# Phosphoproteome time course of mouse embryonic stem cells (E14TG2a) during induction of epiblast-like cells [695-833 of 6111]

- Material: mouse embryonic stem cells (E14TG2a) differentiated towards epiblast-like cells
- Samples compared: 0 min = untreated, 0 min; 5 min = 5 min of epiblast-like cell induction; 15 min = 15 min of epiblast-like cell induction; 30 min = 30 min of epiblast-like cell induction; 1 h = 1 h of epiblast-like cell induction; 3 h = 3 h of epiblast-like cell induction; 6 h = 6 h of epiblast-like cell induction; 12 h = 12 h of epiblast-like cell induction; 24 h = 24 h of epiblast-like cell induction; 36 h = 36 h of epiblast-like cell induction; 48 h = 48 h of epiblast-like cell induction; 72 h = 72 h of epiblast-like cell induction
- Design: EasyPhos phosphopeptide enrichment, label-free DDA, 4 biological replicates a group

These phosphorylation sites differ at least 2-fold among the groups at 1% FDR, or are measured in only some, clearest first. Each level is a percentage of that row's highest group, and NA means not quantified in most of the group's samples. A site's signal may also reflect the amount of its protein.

| symbol | residue | accession | description | 0 min | 5 min | 15 min | 30 min | 1 h | 3 h | 6 h | 12 h | 24 h | 36 h | 48 h | 72 h |
| --- | --- | --- | --- | --- | --- | --- | --- | --- | --- | --- | --- | --- | --- | --- | --- |
| Ulk1 | S637 | O70405 | Serine/threonine-protein kinase ULK1 | 100 | 64 | 45 | 49 | 49 | 54 | 34 | 37 | 24 | 15 | 12 | 15 |
| Gtse1 | S311 | Q8R080 | G2 and S phase-expressed protein 1 | 57 | 71 | 100 | 59 | 50 | 27 | 13 | 16 | 12 | 20 | 8 | NA |
| Clasp1 | S594 | Q80TV8 | CLIP-associating protein 1 | 25 | 14 | 10 | 10 | 8 | 8 | 9 | 13 | 20 | 36 | 76 | 100 |
| Nisch | S548 | Q80TM9 | Nischarin | 21 | 13 | 11 | 25 | 34 | 50 | 71 | 100 | 56 | 73 | 51 | 32 |
| Tp53bp1 | S530 | P70399 | TP53-binding protein 1 | 24 | 27 | 24 | 27 | 21 | 21 | 22 | 27 | 47 | 100 | 99 | 75 |
| Shroom2 | S201 | A2ALU4 | Protein Shroom2 | 4 | 23 | 18 | 14 | 12 | 37 | 60 | 68 | 57 | 66 | 70 | 100 |
| Ahnak | S5607 | E9Q616 | AHNAK nucleoprotein | 84 | 56 | 36 | 60 | 72 | 60 | 73 | 100 | 64 | 33 | 22 | 8 |
| Clasp2 | S333 | Q8BRT1 | CLIP-associating protein 2 | 22 | 14 | 13 | 23 | 30 | 59 | 63 | 81 | 67 | 53 | 63 | 100 |
| Foxd3 | T121 | Q61060 | Forkhead box protein D3 | 18 | 13 | 10 | 10 | 16 | 39 | 34 | 51 | 76 | 100 | 43 | 49 |
| Plekha5 | T1033 | E9Q6H8 | Pleckstrin homology domain containing, family A member 5 | 26 | 24 | 17 | 20 | 18 | 19 | 28 | 40 | 45 | 52 | NA | 100 |
| Ehbp1 | S442 | Q69ZW3 | EH domain-binding protein 1 | 16 | 29 | 27 | 37 | 70 | 82 | 100 | 94 | 89 | 39 | 46 | 47 |
| Ehmt2 | S287 | Q9Z148 | Histone-lysine N-methyltransferase EHMT2 | NA | 57 | 83 | 100 | 74 | 15 | 11 | 13 | 34 | 33 | 27 | 16 |
| Ctnnd1 | T869 | P30999 | Catenin delta-1 | 65 | NA | NA | 7 | NA | 6 | 26 | 66 | 53 | 68 | 79 | 100 |
| Tfcp2l1 | S37 | Q3UNW5 | Transcription factor CP2-like protein 1 | 88 | 100 | 92 | 74 | 79 | 59 | 39 | 20 | NA | NA | NA | NA |
| Ulk1 | S521 | O70405 | Serine/threonine-protein kinase ULK1 | 94 | 100 | 90 | 82 | 73 | 79 | 69 | 78 | 60 | 40 | 25 | 28 |
| Sos1 | S1078 | Q62245 | Son of sevenless homolog 1 | 36 | 28 | 21 | 32 | 45 | 79 | 100 | 78 | 88 | 71 | 84 | 60 |
| Map1b | S1789 | P14873 | Microtubule-associated protein 1B | 19 | 47 | 53 | 65 | 79 | 79 | 60 | 44 | 46 | 84 | 95 | 100 |
| Msl3 | S404 and/or T409 | Q9WVG9 | MSL complex subunit 3 | 79 | 100 | 94 | 95 | 73 | 59 | 52 | 39 | 29 | 21 | 24 | 60 |
| Prrt3 | S783 | Q6PE13 | Proline-rich transmembrane protein 3 | 44 | 64 | 78 | 100 | 99 | 59 | 46 | 26 | 14 | 13 | NA | NA |
| Asap1 | S854 | Q9QWY8 | Arf-GAP with SH3 domain, ANK repeat and PH domain-containing protein 1 | 84 | 100 | 90 | 99 | 81 | 53 | 43 | 38 | 40 | 37 | 32 | 23 |
| Nfatc2 | S150 | Q60591 | Nuclear factor of activated T-cells, cytoplasmic 2 | NA | 32 | 17 | 13 | 22 | 21 | 26 | 44 | 100 | 80 | 70 | 35 |
| Rtn4 | S145 | Q99P72 | Reticulon-4 | 33 | 73 | 100 | 82 | 74 | 44 | 41 | 21 | 32 | 25 | 12 | 25 |
| Cdc42ep4 | S140 | Q9JM96 | Cdc42 effector protein 4 | 3 | 14 | 12 | 22 | 22 | 43 | 66 | 100 | 52 | 27 | 29 | 24 |
| Prrc2b | S1007 | Q7TPM1 | Protein PRRC2B | 73 | 83 | 56 | 59 | 96 | 100 | 48 | 28 | 15 | 16 | 21 | 8 |
| Rab3gap1 | S536 | Q80UJ7 | Rab3 GTPase-activating protein catalytic subunit | NA | 100 | 84 | 86 | 68 | 36 | NA | NA | 19 | 49 | 28 | 14 |
| Irf2bp2 | S71 | E9Q1P8 | Interferon regulatory factor 2-binding protein 2 | 33 | 57 | 100 | 97 | 85 | 84 | 42 | 27 | 29 | 22 | 16 | 22 |
| Prkd1 | S203 and/or S206 | Q62101 | Serine/threonine-protein kinase D1 | 100 | 65 | 46 | 52 | 29 | 23 | 8 | NA | NA | 18 | 30 | 63 |
| Pald1 | S347 | P70261 | Paladin | NA | 72 | 100 | 93 | 85 | 28 | 15 | 14 | 29 | 29 | NA | NA |
| Nusap1 | S298 | Q9ERH4 | Nucleolar and spindle-associated protein 1 | 7 | 53 | 58 | 41 | 28 | 64 | 100 | 3 | 73 | 44 | 37 | 71 |
| Dock1 | T1767 | Q8BUR4 | Dedicator of cytokinesis protein 1 | 14 | 75 | 100 | 29 | 41 | 8 | NA | NA | NA | 4 | NA | NA |
| Eda2r | S268 | Q8BX35 | Tumor necrosis factor receptor superfamily member 27 | 24 | 13 | NA | 14 | 17 | 45 | 83 | 100 | 61 | 51 | 40 | 14 |
| Rasgrp2 | S554 | Q9QUG9 | RAS guanyl-releasing protein 2 | 13 | 31 | 32 | 57 | 55 | 22 | 7 | 20 | 21 | 100 | 61 | 31 |
| Cdc27 | S365 | A2A6Q5 | Cell division cycle protein 27 homolog | 32 | 89 | 100 | 98 | 73 | 35 | 23 | 12 | 13 | 17 | NA | 6 |
| Eif2d | S241 | Q61211 | Eukaryotic translation initiation factor 2D | 34 | 8 | 6 | 7 | 9 | 18 | 52 | 100 | 31 | NA | 3 | 20 |
| Llgl1 | S982 | Q80Y17 | Lethal(2) giant larvae protein homolog 1 | 12 | 12 | 17 | 23 | 36 | 39 | 48 | 62 | 59 | 58 | 71 | 100 |
| Phldb1 | S520 | Q6PDH0 | Pleckstrin homology-like domain family B member 1 | 18 | 11 | 11 | 14 | 16 | 17 | 50 | 100 | 60 | 26 | 39 | 61 |
| Camsap3 | S1023 | Q80VC9 | Calmodulin-regulated spectrin-associated protein 3 | 30 | 27 | 19 | 76 | 51 | 51 | 58 | 83 | 75 | 100 | 86 | 40 |
| Erbin | S930 | Q80TH2 | Erbin | 29 | 3 | 9 | 18 | 12 | 45 | 83 | 100 | 35 | 11 | 8 | 24 |
| Bin1 | S296 | O08539 | Myc box-dependent-interacting protein 1 | 22 | 10 | 19 | 12 | 16 | 22 | 13 | 20 | 42 | 70 | 100 | 76 |
| Lad1 | S328 | P57016 | Ladinin-1 | 15 | 15 | 17 | 20 | 25 | 18 | 20 | 23 | 15 | 14 | 37 | 100 |
| Anapc1 | S563 | P53995 | Anaphase-promoting complex subunit 1 | NA | 4 | NA | NA | 36 | 40 | 43 | 100 | 68 | 51 | 30 | 27 |
| Incenp | S284 | Q9WU62 | Inner centromere protein | 33 | 25 | 26 | 18 | 29 | 48 | 86 | 62 | 84 | 100 | 70 | 69 |
| Dnmt3a | S389 | O88508 | DNA (cytosine-5)-methyltransferase 3A | NA | NA | NA | NA | NA | NA | NA | 4 | 19 | 57 | 100 | 72 |
| Pak1 | T212 | O88643 | Non-specific serine/threonine protein kinase | 8 | NA | NA | 62 | 49 | 32 | 23 | 31 | 67 | 100 | 43 | 54 |
| Alpl | S110 | P09242 | Alkaline phosphatase, tissue-nonspecific isozyme | 100 | 86 | 72 | 49 | 51 | 45 | 36 | 33 | 28 | 19 | 18 | 6 |
| Arhgef2 | S931 | Q60875 | Rho guanine nucleotide exchange factor 2 | 17 | 41 | 30 | 28 | 19 | 16 | 12 | 13 | 24 | 22 | 26 | 100 |
| Tfg | S194 | Q9Z1A1 | TFG protein | 54 | 100 | 64 | 49 | 17 | NA | 15 | 20 | 11 | 11 | 7 | 11 |
| Kctd15 | S38 | Q8K0E1 | BTB/POZ domain-containing protein KCTD15 | 62 | 80 | 100 | 98 | 85 | 51 | 29 | 29 | 26 | 14 | NA | NA |
| Nhsl3 | S560 | A2A7S8 | NHS-like protein 3 | 19 | 83 | 100 | 100 | 83 | 33 | 26 | 21 | 15 | NA | NA | NA |
| Pcnp | S142 | Q6P8I4 | PEST proteolytic signal-containing nuclear protein | 12 | 100 | 91 | 52 | 36 | 5 | NA | NA | NA | 6 | NA | NA |
| Usp28 | S249 | Q5I043 | Ubiquitin carboxyl-terminal hydrolase 28 | NA | 4 | 4 | NA | NA | NA | NA | NA | NA | NA | 100 | 49 |
| Huwe1 | S2593 | Q7TMY8 | E3 ubiquitin-protein ligase HUWE1 | 6 | 100 | 8 | 100 | 15 | NA | 4 | <1 | NA | NA | 3 | 6 |
| Ahnak | S217 | E9Q616 | AHNAK nucleoprotein | 33 | 91 | 100 | 99 | 73 | 60 | 96 | 83 | 63 | 33 | 11 | 5 |
| Dennd2b | S446 and/or S462 | Q924W7 | DENN domain-containing protein 2B | NA | 55 | 66 | 100 | 88 | 49 | 32 | 26 | 30 | 32 | 12 | NA |
| Reps1 | T481 | O54916 | RalBP1-associated Eps domain-containing protein 1 | 6 | 11 | 24 | 100 | 30 | 32 | 19 | 15 | 11 | 44 | 3 | 15 |
| Map7 | S209 | O88735 | Ensconsin | 100 | 32 | 38 | 27 | 45 | 46 | 63 | 54 | 48 | 25 | 9 | 13 |
| Atf7 | T51 and/or T53 | Q8R0S1 | Cyclic AMP-dependent transcription factor ATF-7 | 32 | 100 | 57 | 26 | 5 | 5 | NA | NA | NA | NA | 12 | 50 |
| Gprasp1 | S628 | Q5U4C1 | G-protein coupled receptor-associated sorting protein 1 | 39 | 7 | 7 | 15 | 18 | 32 | 49 | 100 | 74 | 31 | 41 | 42 |
| Rps6ka1 | T348 | P18653 | Ribosomal protein S6 kinase alpha-1 | NA | 43 | 63 | 100 | 59 | 36 | NA | NA | NA | 24 | NA | 12 |
| Ptpn21 | S673 | Q62136 | Tyrosine-protein phosphatase non-receptor type 21 | 42 | 12 | 9 | 20 | 16 | 25 | 71 | 71 | 58 | 54 | 47 | 100 |
| Aebp2 | S214 | Q9Z248 | Zinc finger protein AEBP2 | 73 | 33 | 36 | 36 | 26 | 26 | 28 | 75 | 70 | 100 | 74 | 14 |
| Supt16 | S982 | G3X956 | FACT complex subunit SPT16 | 14 | 19 | 18 | 20 | 26 | 20 | 23 | 28 | 32 | 30 | 83 | 100 |
| Apc | T1379 | Q61315 | Adenomatous polyposis coli protein | 58 | 100 | 92 | 57 | 78 | 53 | 42 | 35 | 31 | 23 | 10 | NA |
| Nfatc2 | S136 | Q60591 | Nuclear factor of activated T-cells, cytoplasmic 2 | NA | 32 | 17 | 13 | 22 | 20 | 27 | 43 | 100 | 82 | 69 | 34 |
| Atf2 | T53 | P16951 | Cyclic AMP-dependent transcription factor ATF-2 | 90 | 100 | 82 | 39 | 10 | 7 | 6 | 7 | 6 | 13 | 10 | 40 |
| Ssbp4 | T333 | Q3U4B1 | Single stranded DNA binding protein 4 | 52 | 100 | 90 | 71 | 66 | 58 | 43 | 41 | 44 | 46 | 26 | 18 |
| Numb | S244 | Q9QZS3 | Protein numb homolog | 15 | 72 | 98 | 100 | 60 | 26 | 15 | 15 | 12 | 15 | NA | 11 |
| Fam193a | S588 | M0QWZ1 | Protein FAM193A | NA | 100 | 92 | 71 | 60 | 17 | 9 | NA | NA | 18 | NA | 8 |
| Abtb2 | S444 | Q7TQI7 | Ankyrin repeat and BTB/POZ domain-containing protein 2 | NA | NA | NA | NA | 5 | NA | NA | NA | NA | NA | 13 | 100 |
| H2ax | S140 | P27661 | Histone H2AX | 13 | 23 | 28 | 14 | 17 | 17 | 16 | 17 | 15 | 14 | 100 | 84 |
| Arid3a | S127 | Q62431 | AT-rich interactive domain-containing protein 3A | 78 | 100 | 86 | 64 | 63 | 66 | 47 | 58 | 30 | 16 | 17 | 43 |
| Rims2 | S1095 | Q9EQZ7 | Regulating synaptic membrane exocytosis protein 2 | 24 | 28 | 18 | 25 | 27 | 31 | 43 | 50 | 94 | 100 | 74 | 58 |
| Rbbp8nl | S248 | A2ABX0 | RBBP8 N-terminal like | NA | NA | NA | NA | NA | NA | NA | NA | 8 | 41 | 75 | 100 |
| Zfp532 | S313 | S4R2I9 | Zinc finger protein 532 | 31 | 29 | 31 | 32 | 29 | 22 | 32 | 54 | 83 | 84 | 100 | 91 |
| Ulk1 | S450 | O70405 | Serine/threonine-protein kinase ULK1 | 89 | 90 | 69 | 79 | 94 | 100 | 99 | 82 | 66 | 59 | 28 | 18 |
| Gjb3 | S266 | P28231 | Gap junction beta-3 protein | 100 | 49 | 46 | 59 | 63 | 34 | 25 | 63 | 11 | NA | NA | NA |
| Ssbp3 | S347 | Q9D032 | Single-stranded DNA-binding protein 3 | 26 | 29 | 26 | 25 | 23 | 16 | 20 | 27 | 41 | 61 | 97 | 100 |
| Cobl | S272 | Q5NBX1 | Protein cordon-bleu | 52 | 70 | 65 | 71 | 71 | 44 | 70 | 100 | 69 | 33 | 11 | 3 |
| Ajuba | S146 | Q91XC0 | LIM domain-containing protein ajuba | 12 | 3 | 21 | 47 | 23 | 29 | 44 | 66 | 91 | 85 | 64 | 100 |
| Ticrr | S861 | Q8BQ33 | Treslin | 38 | 100 | 81 | 79 | 45 | 52 | 42 | 32 | 22 | 8 | 20 | 19 |
| Baz1b | S374 | Q9Z277 | Tyrosine-protein kinase BAZ1B | 13 | 81 | 100 | 73 | 39 | 27 | 26 | 24 | 27 | 43 | 27 | 23 |
| Fam193a | S974 | M0QWZ1 | Protein FAM193A | 22 | 71 | 96 | 100 | 98 | 55 | 35 | 27 | 40 | 34 | 16 | 17 |
| Rasal2 | S883 and/or S886 | E9PW37 | RAS protein activator like 2 | 24 | 14 | 9 | NA | NA | 20 | 71 | 95 | 99 | 100 | 78 | 75 |
| Hypk | S30 | Q9CR41 | Huntingtin-interacting protein K | 6 | 14 | 6 | 5 | 8 | 11 | 11 | 11 | 20 | 70 | 63 | 100 |
| Hirip3 | S331 | Q8BLH7 | HIRA-interacting protein 3 | NA | 9 | NA | 10 | 17 | NA | NA | 32 | 34 | 44 | 100 | 61 |
| Map7 | T314 | O88735 | Ensconsin | 32 | 19 | 18 | 16 | 27 | 40 | 77 | 100 | 64 | 52 | 21 | 15 |
| Nup188 | S1719 | Q6ZQH8 | Nucleoporin NUP188 | 26 | 57 | 76 | 100 | 98 | 70 | 49 | 37 | 51 | 63 | 48 | 41 |
| Atf2 | T51 | P16951 | Cyclic AMP-dependent transcription factor ATF-2 | 97 | 100 | 80 | 33 | 11 | 8 | 7 | 7 | 6 | 12 | 19 | 41 |
| Zfp532 | S349 | S4R2I9 | Zinc finger protein 532 | 30 | 27 | 24 | 31 | 29 | 25 | 30 | 59 | 82 | 100 | 82 | 54 |
| Phldb1 | S522 | Q6PDH0 | Pleckstrin homology-like domain family B member 1 | 18 | 11 | 11 | 14 | 16 | 17 | 50 | 100 | 60 | 26 | 39 | 61 |
| Hdgfl2 | S661 | Q3UMU9 | Hepatoma-derived growth factor-related protein 2 | 14 | 38 | 23 | 19 | 28 | 68 | 77 | 76 | 66 | 41 | 53 | 100 |
| Bcl2l14 | S44 | Q9CPT0 | Apoptosis facilitator Bcl-2-like protein 14 | 93 | 100 | 79 | 57 | 63 | 77 | 67 | 85 | 50 | 23 | 32 | 24 |
| Patl1 | S184 | Q3TC46 | Protein PAT1 homolog 1 | 28 | 40 | 26 | 46 | 67 | 96 | 100 | 91 | 57 | 75 | 49 | 8 |
| Cep55 | S40 | Q8BT07 | Centrosomal protein of 55 kDa | NA | 49 | 31 | 48 | 61 | 51 | 72 | 100 | 59 | 34 | 22 | 11 |
| Dlg5 | S1222 | E9Q9R9 | Disks large homolog 5 | 100 | 98 | 91 | 25 | 39 | 41 | 80 | 60 | 79 | 49 | 17 | 18 |
| Akap1 | S55 | O08715 | A-kinase anchor protein 1, mitochondrial | 60 | 78 | 100 | 76 | 74 | 71 | 33 | 30 | 22 | 23 | 20 | 19 |
| Svil | S227 | Q8K4L3 | Supervillin | 77 | 100 | 59 | 29 | 37 | 18 | 9 | 14 | 16 | 18 | 11 | 6 |
| Traf6 | T330 | P70196 | TNF receptor-associated factor 6 | NA | NA | NA | 2 | NA | NA | 74 | 100 | NA | NA | NA | NA |
| Arhgap5 | S590 | P97393 | Rho GTPase-activating protein 5 | 16 | 81 | 100 | 44 | 25 | 7 | NA | NA | NA | 10 | NA | NA |
| Ibtk | S993 | Q6ZPR6 | Inhibitor of Bruton tyrosine kinase | 28 | 11 | 17 | 16 | 16 | 12 | 30 | 54 | 100 | 53 | 87 | 45 |
| Tet2 | S97 | Q4JK59 | Methylcytosine dioxygenase TET2 | 100 | 71 | 62 | 84 | 70 | 76 | 63 | 59 | 44 | 18 | 9 | NA |
| Smarcad1 | S79 | Q04692 | SWI/SNF-related matrix-associated actin-dependent regulator of chromatin subfamily A containing DEAD/H box 1 | 38 | 100 | 92 | 50 | 35 | 28 | 20 | 26 | 28 | 30 | 21 | 16 |
| Irs2 | S556 | P81122 | Insulin receptor substrate 2 | 17 | 13 | 12 | 9 | 15 | 32 | 31 | 24 | 13 | 51 | 65 | 100 |
| Nhsl3 | T183 | A2A7S8 | NHS-like protein 3 | 100 | 83 | 68 | 25 | 35 | 48 | 37 | 34 | 28 | 17 | 18 | NA |
| Lmo7 | S194 | E9PYF4 | LIM domain only 7 | 28 | 12 | NA | 17 | 12 | 13 | 35 | 100 | 63 | 14 | NA | 10 |
| Map1b | S828 | P14873 | Microtubule-associated protein 1B | 37 | 30 | 25 | 30 | 31 | 34 | 41 | 38 | 43 | 71 | 86 | 100 |
| Nelfe | S51 | P19426 | Negative elongation factor E | 71 | 100 | 84 | 46 | 20 | 12 | 12 | 10 | 9 | NA | 13 | 12 |
| Hspb1 | S13 | P14602 | Heat shock protein beta-1 | 13 | 52 | 65 | 83 | 100 | 66 | 33 | 18 | 37 | 30 | 22 | 2 |
| Rasal2 | S988 | E9PW37 | RAS protein activator like 2 | 51 | 21 | 19 | 21 | 22 | 42 | 66 | 100 | 86 | 100 | 86 | 96 |
| U2surp | S934 | Q6NV83 | U2 snRNP-associated SURP motif-containing protein | 13 | 18 | 17 | 20 | 27 | 31 | 23 | 31 | 20 | 25 | 99 | 100 |
| Arhgap5 | S1196 and/or S1203 | P97393 | Rho GTPase-activating protein 5 | 20 | 73 | 98 | 100 | 69 | 32 | 20 | NA | 15 | NA | 11 | 21 |
| Ttc39b | S27 | Q8BYY4 | Tetratricopeptide repeat protein 39B | 15 | 91 | 58 | 100 | 76 | 43 | 35 | 33 | 29 | 33 | 20 | NA |
| Map1b | S829 | P14873 | Microtubule-associated protein 1B | 37 | 30 | 25 | 30 | 31 | 34 | 41 | 38 | 43 | 71 | 86 | 100 |
| Mybbp1a | S1198 | Q7TPV4 | Myb-binding protein 1A | 9 | 16 | 15 | 7 | 9 | NA | NA | NA | 6 | 13 | 100 | 40 |
| Hnrnpc | S115 | Q9Z204 | Heterogeneous nuclear ribonucleoproteins C1/C2 | 11 | 56 | 100 | 43 | 27 | NA | 5 | 2 | NA | 4 | NA | NA |
| Lrp2 | S4466 | A2ARV4 | Low-density lipoprotein receptor-related protein 2 | NA | 7 | NA | 4 | 6 | 6 | NA | 21 | NA | NA | NA | 100 |
| Jund | S100 | P15066 | Transcription factor JunD | NA | 83 | 100 | 99 | 79 | 46 | 18 | NA | NA | 14 | 29 | 94 |
| Plec | S4396 | Q9QXS1 | Plectin | 39 | 30 | 22 | 31 | 16 | 33 | 85 | 100 | 54 | 45 | 28 | 11 |
| Nab2 | S6 | Q61127 | NGFI-A-binding protein 2 | 14 | 15 | NA | NA | 16 | 98 | 100 | 49 | 15 | 8 | NA | NA |
| Arhgap21 | T1902 and/or S1906 | Q6DFV3 | Rho GTPase-activating protein 21 | 25 | 56 | 79 | 100 | 93 | 43 | 34 | 27 | 30 | 33 | 24 | 20 |
| Map1b | S1616 | P14873 | Microtubule-associated protein 1B | 23 | 18 | 12 | 23 | 6 | 19 | 9 | 12 | 15 | 46 | 84 | 100 |
| Ddx20 | S678 | Q9JJY4 | Probable ATP-dependent RNA helicase DDX20 | 38 | 28 | 26 | 32 | 30 | 17 | 21 | 23 | 30 | 37 | 88 | 100 |
| Pkp4 | S509 | Q68FH0 | Plakophilin-4 | 22 | 66 | 94 | 100 | 74 | 43 | 27 | 23 | 23 | 17 | 26 | 34 |
| Ptpn14 | S710 and/or S711 and/or S713 | Q62130 | Tyrosine-protein phosphatase non-receptor type 14 | 10 | 7 | NA | 13 | NA | NA | 15 | 35 | 36 | 47 | 46 | 100 |
| Zfp42 | S98 | P22227 | Zinc finger protein 42 | 38 | 100 | 85 | 57 | 13 | NA | 10 | 7 | NA | NA | NA | NA |
| Dab2ip | S995 | Q3UHC7 | Disabled homolog 2-interacting protein | 43 | 73 | 100 | 80 | 73 | 79 | 41 | NA | 20 | 17 | 7 | NA |
| Apc | S288 | Q61315 | Adenomatous polyposis coli protein | 85 | 100 | 87 | 61 | 55 | 30 | 69 | 4 | 38 | 6 | NA | 2 |
| Marcksl1 | T170 | P28667 | MARCKS-related protein | 52 | 17 | NA | 16 | 22 | 55 | 87 | 100 | 59 | 49 | 35 | 31 |
| Hdgf | S107 | P51859 | Hepatoma-derived growth factor | 18 | 100 | 87 | 58 | 50 | 28 | NA | 11 | 22 | NA | 21 | NA |
| Cdkn1a | S78 | P39689 | Cyclin-dependent kinase inhibitor 1 | 72 | 60 | 61 | 61 | 100 | 88 | 33 | 21 | 19 | 17 | NA | NA |
| Setd1a | S1255 | E9PYH6 | Histone-lysine N-methyltransferase SETD1A | 42 | 85 | 100 | 91 | NA | NA | 9 | NA | 7 | 10 | NA | 10 |
| Znf687 | S104 | Q9D2D7 | Zinc finger protein 687 | 39 | 37 | 39 | 32 | 33 | 36 | 35 | 27 | 15 | 16 | 47 | 100 |
| Shroom3 | S1484 | Q9QXN0 | Protein Shroom3 | 19 | 63 | 71 | 97 | 100 | 58 | 26 | NA | 23 | 51 | 22 | 50 |
| Slc12a2 | S74 | P55012 | Solute carrier family 12 member 2 | 29 | 12 | NA | 100 | 2 | 2 | NA | 6 | 25 | 4 | 8 | 8 |
| Rims2 | S1285 | Q9EQZ7 | Regulating synaptic membrane exocytosis protein 2 | 24 | 25 | 29 | 28 | 28 | 31 | 35 | 46 | 72 | 100 | 83 | 77 |
| Syn1 | S62 | O88935 | Synapsin-1 | NA | 76 | 100 | 71 | 57 | NA | NA | NA | 12 | 14 | NA | NA |
| Irf2bpl | S313 | Q8K3X4 | Probable E3 ubiquitin-protein ligase IRF2BPL | NA | 58 | 100 | 65 | 53 | 48 | 43 | 38 | 20 | 8 | NA | 8 |
| Zfp42 | S95 | P22227 | Zinc finger protein 42 | 39 | 100 | 85 | 57 | 13 | NA | 10 | 7 | NA | NA | NA | NA |
| Ibtk | S1113 | Q6ZPR6 | Inhibitor of Bruton tyrosine kinase | 12 | 18 | 13 | 17 | 33 | 23 | 27 | 40 | 64 | 82 | 100 | 33 |